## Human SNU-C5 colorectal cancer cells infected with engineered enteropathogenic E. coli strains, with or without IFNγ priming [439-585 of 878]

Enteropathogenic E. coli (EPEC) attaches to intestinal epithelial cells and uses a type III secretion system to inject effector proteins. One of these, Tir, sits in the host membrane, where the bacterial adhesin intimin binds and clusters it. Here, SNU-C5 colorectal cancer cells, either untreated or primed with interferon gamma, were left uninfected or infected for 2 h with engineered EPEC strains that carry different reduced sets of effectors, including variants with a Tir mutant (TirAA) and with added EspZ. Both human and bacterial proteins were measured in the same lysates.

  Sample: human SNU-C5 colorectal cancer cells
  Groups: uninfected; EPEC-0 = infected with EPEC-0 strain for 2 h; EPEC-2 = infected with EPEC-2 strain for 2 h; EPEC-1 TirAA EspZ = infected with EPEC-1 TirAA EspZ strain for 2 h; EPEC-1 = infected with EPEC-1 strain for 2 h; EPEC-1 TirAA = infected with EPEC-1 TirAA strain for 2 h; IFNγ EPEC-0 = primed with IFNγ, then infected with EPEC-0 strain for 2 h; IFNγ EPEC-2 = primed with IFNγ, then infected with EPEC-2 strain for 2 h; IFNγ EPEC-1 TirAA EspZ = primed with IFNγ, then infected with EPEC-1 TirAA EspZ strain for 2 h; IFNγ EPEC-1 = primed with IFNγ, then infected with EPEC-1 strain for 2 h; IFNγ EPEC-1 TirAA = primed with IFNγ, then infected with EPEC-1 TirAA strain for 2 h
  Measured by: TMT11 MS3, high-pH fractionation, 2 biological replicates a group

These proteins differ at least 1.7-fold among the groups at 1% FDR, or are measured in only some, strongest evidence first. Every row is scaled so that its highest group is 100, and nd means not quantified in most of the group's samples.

symbol	name	matched_species	uninfected	EPEC-0	EPEC-2	EPEC-1 TirAA EspZ	EPEC-1	EPEC-1 TirAA	IFNγ EPEC-0	IFNγ EPEC-2	IFNγ EPEC-1 TirAA EspZ	IFNγ EPEC-1	IFNγ EPEC-1 TirAA
purE	N5-carboxyaminoimidazole ribonucleotide mutase	Escherichia coli	nd	18	68	81	83	100	19	60	77	71	99
ydhR	Putative monooxygenase YdhR	Escherichia coli	nd	17	61	84	62	77	19	46	76	68	100
dacC	D-alanyl-D-alanine carboxypeptidase DacC	Escherichia coli	nd	18	60	79	88	100	19	51	72	73	90
surA	Chaperone SurA	Escherichia coli	nd	20	65	80	85	100	22	57	76	73	99
gpmA	2,3-bisphosphoglycerate-dependent phosphoglycerate mutase	Escherichia coli	nd	19	72	60	78	99	21	61	58	67	100
rplI	Large ribosomal subunit protein bL9	Escherichia coli	nd	18	69	92	85	100	20	58	84	72	97
solA	N-methyl-L-tryptophan oxidase	Escherichia coli	nd	21	69	70	82	100	23	60	68	70	96
ybgI	GTP cyclohydrolase 1 type 2 homolog	Escherichia coli	nd	18	65	76	74	88	22	58	77	73	100
crr	PTS system glucose-specific EIIA component	Escherichia coli	nd	17	70	74	79	98	20	58	70	71	100
rplV	Large ribosomal subunit protein uL22	Escherichia coli	nd	16	61	81	83	100	19	54	75	67	88
groES	Co-chaperonin GroES	Escherichia coli	nd	15	69	85	83	98	19	60	79	74	100
fmt	Methionyl-tRNA formyltransferase	Escherichia coli	nd	19	65	81	78	97	21	54	79	68	100
TLR3	Toll-like receptor 3	Homo sapiens	31	30	30	29	35	36	86	85	92	92	100
zapG	Z-ring associated protein G	Escherichia coli	nd	20	65	81	82	100	21	57	74	74	97
ispD	2-C-methyl-D-erythritol 4-phosphate cytidylyltransferase	Escherichia coli	nd	19	70	84	88	100	22	63	81	78	100
infC	Translation initiation factor IF-3	Escherichia coli	nd	17	65	88	82	100	20	55	81	71	95
rpsQ	Small ribosomal subunit protein uS17	Escherichia coli	nd	17	67	90	87	100	21	59	84	75	94
IFIH1	Interferon-induced helicase C domain-containing protein 1	Homo sapiens	43	41	39	39	38	36	100	100	97	96	92
pyrI	Aspartate carbamoyltransferase regulatory chain	Escherichia coli	nd	18	68	63	76	99	20	58	60	66	100
rplQ	Large ribosomal subunit protein bL17	Escherichia coli	nd	18	64	86	76	92	19	55	78	70	100
ybeD	UPF0250 protein YbeD	Escherichia coli	nd	15	63	85	85	100	21	62	74	67	92
nfo	Endonuclease 4	Escherichia coli	nd	19	62	72	70	94	21	49	71	68	100
alaA	Glutamate-pyruvate aminotransferase AlaA	Escherichia coli	nd	17	65	89	80	100	21	54	84	72	95
glnA	Glutamine synthetase	Escherichia coli	nd	21	63	75	90	100	21	49	70	71	99
fiu	Catecholate siderophore receptor Fiu	Escherichia coli	nd	10	51	100	68	79	23	39	97	62	68
cysK	Cysteine synthase A	Escherichia coli	nd	19	58	95	95	95	21	52	90	82	100
nusA	Transcription termination/antitermination protein NusA	Escherichia coli	nd	18	67	89	83	100	20	57	83	74	97
gmd	GDP-mannose 4,6-dehydratase	Escherichia coli	nd	17	70	77	83	100	21	59	70	74	100
fabA	3-hydroxydecanoyl-[acyl-carrier-protein] dehydratase	Escherichia coli	nd	19	72	95	85	100	19	60	81	73	92
asd	Aspartate-semialdehyde dehydrogenase	Escherichia coli	nd	15	61	60	79	99	19	55	57	71	100
map	Methionine aminopeptidase	Escherichia coli	nd	19	62	72	84	100	20	57	71	67	90
ydgA	Protein YdgA	Escherichia coli	nd	17	59	76	85	100	20	52	76	75	100
yajQ	Nucleotide-binding protein YajQ	Escherichia coli	nd	19	68	67	82	100	20	62	65	69	100
prs	Ribose-phosphate pyrophosphokinase	Escherichia coli	nd	19	66	82	80	100	21	57	77	69	94
aroC	Chorismate synthase	Escherichia coli	nd	19	70	77	86	98	20	56	72	72	100
ndh	Type II NADH:quinone oxidoreductase	Escherichia coli	nd	22	70	83	83	100	22	54	76	72	90
gldA	Glycerol dehydrogenase	Escherichia coli	nd	21	74	72	78	92	23	68	69	71	100
ndk	Nucleoside diphosphate kinase	Escherichia coli	nd	21	69	99	91	100	28	61	93	79	97
gfcC	Uncharacterized protein GfcC	Escherichia coli	nd	21	66	87	86	100	24	57	79	71	96
glmU	Bifunctional protein GlmU	Escherichia coli	nd	21	67	81	81	100	22	55	78	71	99
uxuA	Mannonate dehydratase	Escherichia coli	nd	19	68	91	76	99	22	59	84	62	100
narG	Respiratory nitrate reductase 1 alpha chain	Escherichia coli	nd	16	67	55	68	100	19	60	56	54	100
cnoX	Chaperedoxin	Escherichia coli	nd	21	71	86	91	98	23	60	78	80	100
fur	Ferric uptake regulation protein	Escherichia coli	nd	20	64	82	80	100	20	54	76	71	93
ygiC	Putative acid--amine ligase YgiC	Escherichia coli	nd	15	61	80	88	98	19	56	79	79	100
gnd	6-phosphogluconate dehydrogenase, decarboxylating	Escherichia coli	nd	20	71	88	88	100	23	61	81	77	94
gdhA	NADP-specific glutamate dehydrogenase	Escherichia coli	nd	14	52	59	62	97	16	43	55	61	100
dapB	4-hydroxy-tetrahydrodipicolinate reductase	Escherichia coli	nd	18	65	83	79	99	22	59	80	72	100
yajG	Uncharacterized lipoprotein YajG	Escherichia coli	nd	19	69	84	85	100	21	55	75	74	99
fabZ	3-hydroxyacyl-[acyl-carrier-protein] dehydratase FabZ	Escherichia coli	nd	19	66	89	86	100	21	60	85	69	97
cysH	Phosphoadenosine 5'-phosphosulfate reductase	Escherichia coli	nd	23	57	100	83	75	17	53	93	79	85
yggN	Uncharacterized protein YggN	Escherichia coli	nd	11	73	75	85	100	20	69	81	87	96
hinT	Purine nucleoside phosphoramidase	Escherichia coli	nd	27	69	79	87	100	29	62	76	73	100
plsB	Glycerol-3-phosphate acyltransferase	Escherichia coli	nd	24	65	77	77	100	27	55	70	71	92
rpmE	Large ribosomal subunit protein bL31	Escherichia coli	nd	18	66	88	84	100	21	58	82	69	90
tsx	Nucleoside-specific channel-forming protein Tsx	Escherichia coli	nd	19	69	100	90	98	23	59	93	76	91
acnA	Aconitate hydratase A	Escherichia coli	nd	18	65	100	73	80	27	51	88	71	92
moaB	Molybdenum cofactor biosynthesis protein B	Escherichia coli	nd	27	75	57	86	100	21	71	59	73	97
atpF	ATP synthase subunit b	Escherichia coli	nd	19	69	86	88	99	21	59	82	77	100
glnK	Nitrogen regulatory protein GlnK	Escherichia coli	nd	24	56	56	86	100	18	43	57	71	95
dksA	RNA polymerase-binding transcription factor DksA	Escherichia coli	nd	20	60	82	79	92	22	52	75	71	100
ihfA	Integration host factor subunit alpha	Escherichia coli	nd	16	65	78	79	100	18	56	72	72	100
hisJ	Histidine-binding periplasmic protein	Escherichia coli	nd	19	64	70	85	96	23	56	66	77	100
gudD	Glucarate dehydratase	Escherichia coli	nd	19	71	77	82	93	19	61	74	74	100
metK	S-adenosylmethionine synthase	Escherichia coli	nd	19	71	87	85	100	23	60	78	74	95
nrdD	Anaerobic ribonucleoside-triphosphate reductase	Escherichia coli	nd	19	67	61	69	97	22	61	60	62	100
rpmC	Large ribosomal subunit protein uL29	Escherichia coli	nd	17	61	82	82	100	19	56	79	69	86
gpsA	Glycerol-3-phosphate dehydrogenase [NAD(P)+]	Escherichia coli	nd	23	67	81	86	100	24	59	78	71	92
bglX	Periplasmic beta-glucosidase	Escherichia coli	nd	20	69	79	88	98	20	59	74	79	100
proA	Gamma-glutamyl phosphate reductase	Escherichia coli	nd	20	71	84	84	99	22	61	77	72	100
purC	Phosphoribosylaminoimidazole-succinocarboxamide synthase	Escherichia coli	nd	19	73	67	76	100	20	64	63	67	100
agp	Glucose-1-phosphatase	Escherichia coli	nd	20	66	86	81	100	25	69	83	87	99
ydfG	NADP-dependent 3-hydroxy acid dehydrogenase YdfG	Escherichia coli	nd	17	69	65	85	98	21	61	64	75	100
pntA	NAD(P) transhydrogenase subunit alpha	Escherichia coli	nd	18	55	59	79	100	19	48	55	73	98
ybiT	Probable ATP-binding protein YbiT	Escherichia coli	nd	21	66	91	87	100	21	56	84	75	96
galU	UTP--glucose-1-phosphate uridylyltransferase	Escherichia coli	nd	18	65	77	86	100	20	57	72	72	99
bamB	Outer membrane protein assembly factor BamB	Escherichia coli	nd	24	66	82	88	97	25	57	77	78	100
narH	Respiratory nitrate reductase 1 beta chain	Escherichia coli	nd	13	52	70	69	100	16	44	72	57	100
purA	Adenylosuccinate synthetase	Escherichia coli	nd	17	68	84	84	100	20	60	78	73	99
rplB	Large ribosomal subunit protein uL2	Escherichia coli	nd	18	66	86	83	100	21	56	78	69	90
metN	Methionine import ATP-binding protein MetN	Escherichia coli	nd	19	66	95	77	100	21	59	81	71	91
rbfA	30S ribosome-binding factor	Escherichia coli	nd	17	68	91	86	100	20	59	86	74	99
cysI	Sulfite reductase [NADPH] hemoprotein beta-component	Escherichia coli	nd	18	54	95	89	83	23	57	100	77	89
rph	Truncated inactive ribonuclease PH	Escherichia coli	nd	32	69	81	90	100	25	61	78	76	88
lpoA	Penicillin-binding protein activator LpoA	Escherichia coli	nd	21	65	74	81	100	23	58	75	74	93
rplF	Large ribosomal subunit protein uL6	Escherichia coli	nd	17	70	93	87	100	20	59	84	76	100
murA	UDP-N-acetylglucosamine 1-carboxyvinyltransferase	Escherichia coli	nd	27	72	88	82	100	30	62	81	72	95
purR	HTH-type transcriptional repressor PurR	Escherichia coli	nd	23	69	82	80	95	24	59	72	79	100
pmbA	Metalloprotease PmbA	Escherichia coli	nd	21	69	78	82	97	21	59	78	79	100
feoA	Fe(2+) transport protein A	Escherichia coli	nd	18	55	67	66	100	20	49	68	55	83
rpmB	Large ribosomal subunit protein bL28	Escherichia coli	nd	17	66	88	83	100	20	56	78	69	92
speD	S-adenosylmethionine decarboxylase proenzyme	Escherichia coli	nd	19	67	100	87	100	21	57	89	74	90
sspA	Stringent starvation protein A	Escherichia coli	nd	18	67	78	89	100	22	60	71	74	96
yfbU	UPF0304 protein YfbU	Escherichia coli	nd	20	71	69	80	100	21	64	65	70	100
hemE	Uroporphyrinogen decarboxylase	Escherichia coli	nd	18	64	74	81	100	19	58	67	71	88
fruK	1-phosphofructokinase	Escherichia coli	nd	17	75	89	86	97	20	67	85	82	100
accC	Biotin carboxylase	Escherichia coli	nd	18	69	89	82	100	20	56	81	74	96
bcsB	Cyclic di-GMP-binding protein	Escherichia coli	nd	24	70	77	84	96	27	61	71	75	100
rapA	RNA polymerase-associated protein RapA	Escherichia coli	nd	18	66	99	84	100	20	55	92	76	93
damX	Cell division protein DamX	Escherichia coli	nd	20	68	81	82	100	21	57	75	73	99
entC	Isochorismate synthase EntC	Escherichia coli	nd	17	59	64	78	98	18	49	62	72	100
yicC	Endoribonuclease YicC	Escherichia coli	nd	20	69	75	79	100	22	59	74	69	98
ycgL	Protein YcgL	Escherichia coli	nd	25	72	74	85	97	27	58	75	78	100
dapA	4-hydroxy-tetrahydrodipicolinate synthase	Escherichia coli	nd	19	67	71	86	100	20	58	63	75	99
nlpD	Murein hydrolase activator NlpD	Escherichia coli	nd	18	67	77	88	97	20	56	67	79	100
pyrF	Orotidine 5'-phosphate decarboxylase	Escherichia coli	nd	16	60	63	77	100	17	47	58	72	94
pgi	Glucose-6-phosphate isomerase	Escherichia coli	nd	28	77	59	77	100	30	66	58	69	99
mrcA	Penicillin-binding protein 1A	Escherichia coli	nd	13	69	98	77	100	19	53	77	75	95
rho	Transcription termination factor Rho	Escherichia coli	nd	20	69	90	81	100	21	56	81	71	96
gfcE	Putative polysaccharide export protein GfcE	Escherichia coli	nd	18	72	92	84	100	21	63	88	78	98
mfd	Transcription-repair-coupling factor	Escherichia coli	nd	28	75	74	81	97	26	57	76	74	100
nusB	Transcription antitermination protein NusB	Escherichia coli	nd	19	66	87	81	100	20	56	81	71	95
fucO	Lactaldehyde reductase	Escherichia coli	nd	16	56	78	77	91	23	52	71	73	100
kbl	2-amino-3-ketobutyrate coenzyme A ligase	Escherichia coli	nd	19	72	89	80	95	22	65	80	72	100
glk	Glucokinase	Escherichia coli	nd	19	69	62	75	100	21	60	65	65	96
fabI	Enoyl-[acyl-carrier-protein] reductase [NADH] FabI	Escherichia coli	nd	20	70	92	84	100	21	59	82	72	95
purT	Formate-dependent phosphoribosylglycinamide formyltransferase	Escherichia coli	nd	22	73	85	83	100	25	59	80	73	95
UBA7	Ubiquitin-like modifier-activating enzyme 7	Homo sapiens	36	32	26	28	26	25	92	100	87	84	83
yhbY	RNA-binding protein YhbY	Escherichia coli	nd	20	70	86	86	100	22	60	80	74	91
arcA	Aerobic respiration control protein ArcA	Escherichia coli	nd	19	69	67	81	99	20	58	62	69	100
ghrB	Glyoxylate/hydroxypyruvate reductase B	Escherichia coli	nd	21	71	65	86	100	23	65	62	71	99
valS	Valine--tRNA ligase	Escherichia coli	nd	20	71	92	84	100	22	59	86	74	96
alaS	Alanine--tRNA ligase	Escherichia coli	nd	20	71	84	84	100	23	59	78	75	100
potD	Spermidine/putrescine-binding periplasmic protein	Escherichia coli	nd	16	71	76	85	100	20	62	72	76	99
deaD	ATP-dependent RNA helicase DeaD	Escherichia coli	nd	24	64	85	88	100	26	59	82	62	74
minD	Septum site-determining protein MinD	Escherichia coli	nd	17	61	69	84	96	19	53	65	75	100
yhjJ	Protein YhjJ	Escherichia coli	nd	15	64	69	77	100	18	53	65	70	98
rplY	Large ribosomal subunit protein bL25	Escherichia coli	nd	23	69	95	84	100	24	58	84	74	98
gltB	Glutamate synthase [NADPH] large chain	Escherichia coli	nd	16	66	79	84	100	19	53	70	69	88
nirB	Nitrite reductase (NADH) large subunit	Escherichia coli	nd	18	69	50	64	95	22	62	55	54	100
yfcZ	UPF0381 protein YfcZ	Escherichia coli	nd	15	65	55	68	92	19	58	55	59	100
artI	Putative ABC transporter arginine-binding protein 2	Escherichia coli	nd	20	64	69	84	100	22	57	66	72	96
era	GTPase Era	Escherichia coli	nd	18	69	80	86	100	22	56	73	70	92
fabD	Malonyl CoA-acyl carrier protein transacylase	Escherichia coli	nd	19	72	87	89	99	22	60	80	76	100
yceI	Protein YceI	Escherichia coli	nd	18	57	58	85	100	19	51	53	75	93
hisD	Histidinol dehydrogenase	Escherichia coli	nd	24	61	73	74	100	27	54	65	73	94
sufC	Probable ATP-dependent transporter SufC	Escherichia coli	nd	25	67	64	85	98	27	59	59	77	100
yhgF	Protein YhgF	Escherichia coli	nd	19	68	82	85	97	21	58	81	76	100
rdgC	Recombination-associated protein RdgC	Escherichia coli	nd	19	68	94	83	100	24	62	86	77	98
rlmE	Ribosomal RNA large subunit methyltransferase E	Escherichia coli	nd	27	71	94	81	100	26	59	77	73	93
fabH	Beta-ketoacyl-[acyl-carrier-protein] synthase III	Escherichia coli	nd	20	72	91	82	100	23	61	84	74	96
ushA	Protein UshA	Escherichia coli	nd	21	57	62	77	97	23	46	62	76	100
truD	tRNA pseudouridine synthase D	Escherichia coli	nd	22	81	90	87	97	24	74	83	81	100
moaC	Cyclic pyranopterin monophosphate synthase	Escherichia coli	nd	23	73	62	78	89	18	57	53	63	100
clpA	ATP-dependent Clp protease ATP-binding subunit ClpA	Escherichia coli	nd	15	63	81	75	100	16	46	69	59	90
yibL	Uncharacterized protein YibL	Escherichia coli	nd	20	65	81	84	100	21	54	72	69	92
ymgD	Uncharacterized protein YmgD	Escherichia coli	nd	17	57	35	86	100	19	52	36	76	100